# Soluble secretome and extracellular vesicle proteins of six human colorectal cancer cell lines with and without lipopolysaccharide (rows 1–94 of 1509)

Six human colorectal cancer cell lines (Caco-2, COLO 205, HCT116, HT-29, LoVo and SW480) were exposed to lipopolysaccharide (LPS) or left untreated for 18 hours. Their conditioned medium was concentrated and ultracentrifuged at 100,000 g: the pellet was taken as the extracellular vesicle (EV) fraction and the supernatant as the soluble secretome. LPS, a component of the outer membrane of Gram-negative bacteria, activates TLR4 and NF-κB signalling; here it mimics the bacterial products that cross the bowel wall during surgery and reach tumour cells.

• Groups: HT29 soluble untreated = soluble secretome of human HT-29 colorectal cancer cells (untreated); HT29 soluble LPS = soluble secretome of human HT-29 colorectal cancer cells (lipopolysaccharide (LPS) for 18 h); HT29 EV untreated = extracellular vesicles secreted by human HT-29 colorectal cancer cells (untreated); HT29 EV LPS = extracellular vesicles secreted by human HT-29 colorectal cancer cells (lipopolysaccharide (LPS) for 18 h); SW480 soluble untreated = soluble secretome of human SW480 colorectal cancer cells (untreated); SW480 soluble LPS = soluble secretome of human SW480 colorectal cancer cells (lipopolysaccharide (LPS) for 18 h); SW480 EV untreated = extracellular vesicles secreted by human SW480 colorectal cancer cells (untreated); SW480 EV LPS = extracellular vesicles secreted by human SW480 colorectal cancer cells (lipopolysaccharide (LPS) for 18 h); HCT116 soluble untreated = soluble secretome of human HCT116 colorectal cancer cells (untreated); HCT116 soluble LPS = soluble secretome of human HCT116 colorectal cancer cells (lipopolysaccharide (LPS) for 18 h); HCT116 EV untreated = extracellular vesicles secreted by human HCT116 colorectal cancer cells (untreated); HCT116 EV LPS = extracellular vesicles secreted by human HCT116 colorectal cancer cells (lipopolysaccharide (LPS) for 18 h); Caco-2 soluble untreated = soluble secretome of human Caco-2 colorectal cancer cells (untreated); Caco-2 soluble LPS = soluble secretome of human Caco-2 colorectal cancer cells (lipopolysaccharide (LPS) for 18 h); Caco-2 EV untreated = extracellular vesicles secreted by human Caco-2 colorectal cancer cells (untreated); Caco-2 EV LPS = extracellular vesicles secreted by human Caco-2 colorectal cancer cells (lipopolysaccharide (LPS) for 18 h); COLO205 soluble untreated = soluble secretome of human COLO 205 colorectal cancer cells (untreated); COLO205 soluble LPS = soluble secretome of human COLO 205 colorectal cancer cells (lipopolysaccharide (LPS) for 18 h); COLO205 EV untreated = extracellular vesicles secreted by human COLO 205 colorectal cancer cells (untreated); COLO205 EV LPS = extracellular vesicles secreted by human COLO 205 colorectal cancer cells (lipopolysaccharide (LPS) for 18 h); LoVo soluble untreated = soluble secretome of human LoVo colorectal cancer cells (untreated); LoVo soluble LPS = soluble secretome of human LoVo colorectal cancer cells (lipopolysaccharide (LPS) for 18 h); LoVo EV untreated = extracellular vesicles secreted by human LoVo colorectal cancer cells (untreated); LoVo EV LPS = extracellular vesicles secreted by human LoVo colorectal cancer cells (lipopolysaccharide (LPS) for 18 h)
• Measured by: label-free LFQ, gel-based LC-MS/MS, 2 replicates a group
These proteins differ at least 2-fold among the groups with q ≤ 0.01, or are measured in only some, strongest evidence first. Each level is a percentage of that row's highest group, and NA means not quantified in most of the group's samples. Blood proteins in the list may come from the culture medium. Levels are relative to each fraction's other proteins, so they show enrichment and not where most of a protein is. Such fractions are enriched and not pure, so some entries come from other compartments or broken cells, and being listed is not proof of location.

Symbol,Protein name,HT29 soluble untreated,HT29 soluble LPS,HT29 EV untreated,HT29 EV LPS,SW480 soluble untreated,SW480 soluble LPS,SW480 EV untreated,SW480 EV LPS,HCT116 soluble untreated,HCT116 soluble LPS,HCT116 EV untreated,HCT116 EV LPS,Caco-2 soluble untreated,Caco-2 soluble LPS,Caco-2 EV untreated,Caco-2 EV LPS,COLO205 soluble untreated,COLO205 soluble LPS,COLO205 EV untreated,COLO205 EV LPS,LoVo soluble untreated,LoVo soluble LPS,LoVo EV untreated,LoVo EV LPS
ATP1A1,Sodium/potassium-transporting ATPase subunit alpha-1,<1,<1,55,83,1,2,100,66,<1,<1,49,47,<1,<1,86,81,<1,<1,64,71,<1,<1,19,29
CTNND1,Catenin delta-1,<1,2,43,89,<1,<1,25,16,<1,<1,21,21,2,3,38,33,1,1,100,92,<1,<1,7,11
ITGB4,Integrin beta-4,2,2,37,79,2,1,66,43,6,6,32,32,NA,<1,8,6,3,3,89,100,<1,<1,20,28
ITGB1,Integrin beta-1,2,2,31,64,<1,<1,25,17,2,2,71,61,<1,<1,25,19,1,2,63,100,NA,<1,12,16
PROM1,Prominin-1,<1,<1,2,6,NA,NA,NA,NA,<1,<1,5,5,4,4,100,88,<1,<1,8,9,<1,<1,4,5
IST1,IST1 homolog,<1,<1,9,10,<1,<1,7,7,<1,<1,5,6,1,<1,100,78,<1,1,36,51,<1,<1,4,5
SLC1A5,Neutral amino acid transporter B(0),<1,<1,16,17,3,4,100,85,<1,<1,8,9,<1,<1,20,18,<1,<1,31,36,NA,NA,4,6
BCAM,Basal cell adhesion molecule,31,25,15,6,<1,<1,NA,<1,1,<1,<1,NA,23,20,4,3,90,100,15,12,<1,<1,NA,NA
TGFBI,Transforming growth factor-beta-induced protein ig-h3,7,3,4,1,87,100,31,67,<1,NA,NA,<1,16,13,<1,<1,<1,<1,<1,<1,8,7,4,4
MET,Hepatocyte growth factor receptor,73,52,33,13,<1,<1,NA,<1,22,24,5,3,6,4,3,<1,90,100,16,16,12,13,7,6
GNAS,Guanine nucleotide-binding protein G(s) subunit alpha isoforms short,2,3,70,100,2,2,72,56,NA,NA,8,7,3,2,40,30,1,<1,81,69,2,2,27,29
GNAI3,Guanine nucleotide-binding protein G(i) subunit alpha-3,3,2,77,87,<1,2,68,35,<1,<1,29,47,<1,<1,11,9,2,1,100,84,<1,<1,21,20
ITGA6,Integrin alpha-6,2,2,46,85,1,1,52,36,<1,<1,24,23,NA,NA,6,6,2,3,80,100,<1,<1,23,33
PTGFRN,Prostaglandin F2 receptor negative regulator,6,6,28,54,5,6,61,53,7,7,100,81,NA,<1,7,4,6,6,71,83,1,2,38,60
MYO1C,Unconventional myosin-Ic,<1,<1,58,86,<1,<1,93,60,NA,<1,18,18,NA,NA,19,14,<1,<1,100,94,NA,NA,2,2
MYO1D/MYO1G,Unconventional myosin-Id,<1,<1,15,10,1,<1,100,66,NA,NA,2,2,<1,<1,26,22,NA,NA,6,7,NA,NA,2,3
AGR2,Anterior gradient protein 2 homolog,53,37,11,13,<1,NA,NA,NA,NA,NA,NA,NA,100,100,12,11,31,38,3,5,99,55,7,5
GNAI2/GNAT1/GNAT2/…,Guanine nucleotide-binding protein G(i) subunit alpha-2,2,2,68,81,<1,1,65,44,<1,1,44,51,<1,<1,11,6,1,<1,100,74,<1,<1,15,14
ATP1B1,Sodium/potassium-transporting ATPase subunit beta-1,<1,<1,54,100,NA,NA,9,7,NA,NA,12,16,<1,<1,42,37,<1,<1,62,92,NA,NA,3,6
ANXA6,Annexin,<1,NA,6,3,2,2,100,70,<1,<1,40,34,NA,NA,3,3,NA,NA,<1,NA,NA,NA,<1,1
ANXA11,Annexin A11,<1,<1,61,100,<1,NA,24,22,NA,NA,26,27,NA,<1,75,53,<1,<1,99,99,<1,<1,25,39
DIP2B,Disco-interacting protein 2 homolog B,3,3,17,37,<1,<1,19,19,<1,<1,15,16,<1,<1,100,89,1,2,48,53,NA,<1,8,12
ITGA2,Integrin alpha-2,<1,<1,34,73,<1,<1,16,16,<1,NA,21,21,<1,<1,19,22,<1,<1,100,99,NA,NA,6,11
AGRN,Agrin,83,73,22,25,33,34,12,11,<1,<1,<1,<1,5,4,3,3,64,100,37,31,2,2,6,6
REG4,Regenerating islet-derived protein 4,31,23,<1,<1,NA,NA,NA,NA,<1,<1,<1,<1,4,3,<1,<1,95,100,<1,2,3,2,<1,<1
CAPN7,Calpain-7,NA,NA,<1,<1,NA,NA,<1,<1,NA,NA,<1,<1,<1,<1,100,44,NA,NA,11,18,NA,NA,<1,<1
SLC2A1,"Solute carrier family 2, facilitated glucose transporter member 1",<1,<1,22,20,3,3,68,100,NA,NA,1,1,<1,<1,18,14,<1,<1,9,6,NA,NA,<1,<1
VPS4B,Vacuolar protein sorting-associated protein 4B,<1,<1,8,11,NA,<1,3,2,<1,<1,3,5,<1,<1,100,84,<1,<1,13,6,NA,NA,<1,<1
CC2D1A,Coiled-coil and C2 domain-containing protein 1A,NA,NA,<1,<1,NA,NA,<1,<1,NA,NA,<1,<1,NA,NA,100,71,NA,NA,<1,<1,NA,NA,NA,NA
CD55,Complement decay-accelerating factor,<1,<1,7,11,NA,NA,<1,NA,1,2,7,7,5,4,61,46,5,7,72,100,2,2,7,10
IGFBP2,Insulin-like growth factor-binding protein 2,14,11,<1,<1,89,99,8,6,85,100,20,9,<1,<1,NA,NA,24,32,1,<1,7,7,<1,<1
TSG101,Tumor susceptibility gene 101 protein,2,2,11,23,1,1,10,10,3,3,15,23,1,2,49,43,4,6,66,100,1,1,15,15
ITGA3,Integrin alpha-3,<1,<1,19,31,<1,<1,22,18,1,1,100,86,NA,NA,<1,<1,<1,<1,26,25,NA,NA,<1,2
SERPINE1,Plasminogen activator inhibitor 1,2,<1,<1,<1,100,99,8,17,2,3,<1,<1,<1,<1,NA,NA,<1,<1,NA,NA,NA,NA,NA,NA
DPP4,Dipeptidyl peptidase 4,<1,<1,3,5,NA,NA,NA,NA,NA,NA,NA,NA,7,6,100,81,<1,<1,4,5,<1,1,5,6
APLP2,Amyloid beta precursor like protein 2,29,32,10,3,28,25,8,13,37,29,2,<1,95,100,45,49,45,55,6,4,4,4,1,<1
STXBP2,Syntaxin-binding protein 2,<1,<1,3,2,1,<1,9,6,2,2,6,7,1,1,100,74,<1,<1,3,3,<1,1,3,3
SLC3A2,Amino acid transporter heavy chain SLC3A2,1,1,23,22,9,10,100,66,2,2,26,23,3,3,53,42,3,2,45,36,3,3,13,18
EHD4,EH domain-containing protein 4,2,1,60,74,2,2,100,74,2,4,17,20,<1,<1,47,56,<1,NA,45,44,5,NA,9,12
MFGE8,Lactadherin,<1,<1,13,20,1,1,19,17,<1,<1,18,23,10,10,100,80,3,5,34,33,<1,<1,11,13
EPCAM,Epithelial cell adhesion molecule,8,6,36,52,7,7,73,86,2,3,59,31,<1,<1,29,27,6,8,78,100,5,5,63,66
B2M,Beta-2-microglobulin,45,38,11,14,24,22,<1,2,27,26,3,5,39,33,5,3,<1,<1,<1,<1,52,100,19,10
CDCP1,CUB domain-containing protein 1,<1,<1,13,15,4,4,73,56,3,3,100,89,<1,<1,4,1,<1,NA,11,8,<1,<1,6,9
EGFR,Epidermal growth factor receptor,12,10,24,28,3,2,100,70,<1,<1,40,42,<1,<1,21,22,7,10,15,18,<1,<1,10,15
BSG,Basigin,2,1,36,28,3,3,93,100,2,2,35,32,1,1,14,11,1,2,32,32,2,2,17,21
PDCD6IP,Programmed cell death 6-interacting protein,3,3,12,19,2,2,10,8,4,4,26,24,2,2,100,77,6,7,67,88,3,3,17,22
ITGB5,Integrin beta-5,1,<1,48,81,<1,<1,68,33,NA,<1,22,18,NA,NA,15,4,<1,1,79,100,NA,NA,3,4
SERPINB1/SERPINI2,Leukocyte elastase inhibitor,100,84,22,24,36,32,10,13,17,19,<1,<1,45,42,7,5,31,29,9,8,57,55,7,8
BGN,Biglycan,7,5,1,<1,NA,NA,NA,NA,NA,NA,NA,NA,1,1,NA,NA,80,100,15,10,<1,NA,<1,NA
ANXA2/ANXA2P2,Annexin A2,4,3,92,100,5,6,71,40,<1,1,39,35,2,2,27,22,2,3,90,37,<1,<1,13,19
EHD1,EH domain-containing protein 1,<1,<1,40,47,2,2,65,51,<1,<1,15,16,2,2,95,100,<1,<1,31,25,NA,<1,5,7
ITGAV,Integrin alpha-V,<1,<1,30,57,<1,<1,38,27,NA,NA,14,14,NA,NA,10,5,<1,1,81,100,NA,NA,2,1
GLB1/GLB1L,Beta-galactosidase,27,24,13,7,8,7,1,7,3,2,<1,NA,100,100,24,24,14,11,2,NA,9,12,3,<1
EPHA2,Ephrin type-A receptor 2,3,3,24,37,<1,<1,52,45,3,3,100,87,<1,<1,13,12,9,10,66,60,<1,1,27,35
DSG2,Desmoglein-2,46,39,25,12,2,1,<1,<1,48,53,14,11,17,17,10,6,78,76,16,11,100,92,38,27
DKK1/DKK2,Dickkopf-related protein 1,10,9,1,2,NA,NA,<1,NA,90,100,80,49,62,55,7,8,12,18,2,2,89,70,32,16
CPNE3,Copine-3,NA,NA,23,22,<1,1,49,42,2,2,100,79,<1,<1,42,30,NA,1,31,25,NA,NA,21,28
DYNC1H1,Cytoplasmic dynein 1 heavy chain 1,6,6,27,26,13,13,100,58,4,4,39,38,20,18,71,77,1,<1,30,27,<1,2,21,25
PCSK9,Proprotein convertase subtilisin/kexin type 9,26,30,11,8,60,53,7,19,38,39,7,7,19,19,NA,<1,4,4,NA,<1,91,100,52,32
GGH,Gamma-glutamyl hydrolase,10,7,1,2,99,100,9,11,10,11,1,<1,37,29,<1,2,24,21,2,<1,22,28,4,2
AZGP1,Zinc-alpha-2-glycoprotein,11,12,2,1,4,3,<1,<1,<1,<1,NA,NA,NA,NA,<1,<1,73,100,5,2,<1,<1,NA,NA
IGFBP6,Insulin-like growth factor-binding protein 6,100,72,7,7,18,19,<1,<1,35,37,4,3,21,15,NA,NA,87,88,6,1,3,4,NA,NA
VIL1/AVIL,Villin-1,5,5,12,17,5,4,15,10,NA,NA,NA,NA,33,28,100,72,3,2,10,12,<1,<1,2,2
CKB,Creatine kinase B-type,11,11,5,6,1,<1,1,<1,29,31,12,14,100,59,57,40,28,16,14,12,13,13,4,6
KLK10,Kallikrein-10,89,100,15,14,10,16,<1,<1,<1,<1,NA,NA,NA,NA,NA,NA,43,50,4,1,22,39,3,2
ANXA1,Annexin A1,1,1,24,43,NA,NA,<1,NA,3,3,100,79,NA,NA,<1,<1,3,4,88,28,<1,<1,12,14
SCYL1,N-terminal kinase-like protein,NA,NA,<1,<1,NA,NA,<1,<1,<1,<1,5,5,NA,NA,100,86,NA,NA,<1,<1,NA,NA,<1,<1
VTA1,Vacuolar protein sorting-associated protein VTA1 homolog,1,1,6,8,NA,NA,3,4,1,2,7,6,1,1,100,76,1,<1,12,10,<1,<1,2,2
AGT,Angiotensinogen,NA,<1,NA,NA,NA,NA,NA,NA,NA,NA,NA,NA,100,75,<1,1,<1,<1,NA,NA,NA,NA,NA,NA
GNB2/GNB4/GNB3,Guanine nucleotide-binding protein G(I)/G(S)/G(T) subunit beta-2,2,2,97,100,2,2,89,46,<1,<1,52,48,<1,<1,38,25,1,<1,96,16,<1,<1,37,48
SEMA3A,Semaphorin-3A,17,16,3,2,<1,NA,NA,NA,37,31,5,2,3,3,NA,NA,100,90,12,4,13,14,5,3
LYZ,Lysozyme C,70,67,14,15,<1,<1,<1,<1,NA,NA,NA,NA,<1,<1,<1,<1,1,1,<1,<1,58,100,6,3
CDH17,Cadherin-17,<1,<1,NA,NA,NA,NA,NA,NA,NA,NA,NA,NA,98,100,63,62,NA,NA,NA,NA,75,92,15,10
SLC12A2/SLC12A1,Solute carrier family 12 member 2,1,2,44,100,NA,NA,4,3,NA,NA,3,5,NA,NA,16,11,<1,<1,64,64,<1,<1,22,32
HEXB,Beta-hexosaminidase subunit beta,25,45,10,4,13,11,NA,5,9,10,<1,1,100,80,<1,2,64,67,3,4,92,94,18,8
GCN1,Stalled ribosome sensor GCN1,7,6,23,55,2,2,42,18,2,1,52,48,11,12,77,100,<1,3,70,47,<1,<1,53,83
ANXA4,Annexin A4,1,1,48,73,<1,<1,13,8,NA,NA,11,9,1,1,50,36,1,2,100,11,<1,<1,17,24
IQGAP2,Ras GTPase-activating-like protein IQGAP2,4,3,36,41,3,3,100,56,NA,NA,NA,NA,2,4,71,49,<1,NA,79,85,<1,<1,5,12
MYH14,Myosin-14,7,13,31,91,NA,<1,1,<1,<1,<1,1,1,5,7,61,50,9,9,100,79,1,<1,3,4
APOE,Apolipoprotein E,<1,NA,<1,<1,9,10,19,11,NA,NA,NA,NA,100,89,31,38,2,2,2,2,<1,<1,<1,<1
PROCR,Endothelial protein C receptor,79,54,10,7,3,3,NA,1,20,26,3,3,17,12,5,4,100,95,7,4,9,13,2,2
ANXA5,Annexin A5,1,<1,59,96,2,<1,23,8,<1,<1,49,56,<1,1,29,22,<1,1,100,10,<1,<1,9,16
PTPRK,Receptor-type tyrosine-protein phosphatase kappa,87,71,30,30,8,8,2,2,12,12,<1,<1,42,32,10,13,100,94,32,39,34,37,11,9
CTSH,Pro-cathepsin H,85,100,12,12,<1,NA,NA,NA,NA,NA,NA,NA,83,92,2,7,87,83,9,7,28,24,1,2
IGSF8,Immunoglobulin superfamily member 8,2,2,8,13,3,3,20,18,2,2,18,16,2,3,2,1,5,6,87,100,<1,NA,14,13
EEA1,Early endosome antigen 1,9,10,1,4,8,7,2,1,7,7,1,<1,99,100,30,30,4,5,1,<1,28,27,17,12
NELL2,Protein kinase C-binding protein NELL2,4,NA,2,<1,100,99,15,20,<1,NA,NA,NA,NA,NA,NA,NA,NA,NA,NA,NA,NA,<1,NA,NA
GNB1,Guanine nucleotide-binding protein G(I)/G(S)/G(T) subunit beta-1,2,<1,72,94,1,<1,56,27,2,2,70,73,NA,2,44,34,<1,<1,100,25,2,1,19,40
NEU1,Sialidase-1,10,11,2,2,3,3,<1,<1,1,1,NA,<1,100,94,10,14,17,21,4,4,10,12,4,4
CSPG4,Chondroitin sulfate proteoglycan 4,26,19,2,4,NA,NA,NA,NA,7,7,1,1,NA,NA,NA,NA,96,100,85,66,<1,NA,2,3
FAT1,Protocadherin Fat 1,48,40,9,18,2,2,2,<1,23,28,11,13,8,6,6,5,89,100,63,46,40,42,29,25
FLOT1,Flotillin-1,<1,NA,24,58,NA,NA,17,13,1,<1,30,31,2,2,77,57,4,2,95,100,NA,NA,29,40
STAMBP,STAM-binding protein,2,1,4,7,2,2,5,5,3,2,4,4,2,1,100,80,<1,1,13,20,1,<1,3,6
PYGB,"Glycogen phosphorylase, brain form",82,77,44,29,8,7,6,4,13,12,3,2,9,7,1,2,100,63,44,31,20,21,11,10

Membrane proteins typical of vesicles, such as the sodium/potassium ATPase, integrins alpha-6, beta-1 and beta-4, G-protein alpha subunits and PTGFRN, are highest in EV fractions, whereas classically secreted proteins such as AGR2, REG4, agrin and TGFBI are highest in soluble fractions. ESCRT-associated proteins (IST1, VPS4B, CC2D1A) and prominin-1 peak in untreated Caco-2 vesicles, and AGR2 is scarcely detected in SW480 and HCT116 secretions. The cells were grown with fetal bovine serum, so some matrix and plasma proteins may partly come from the serum.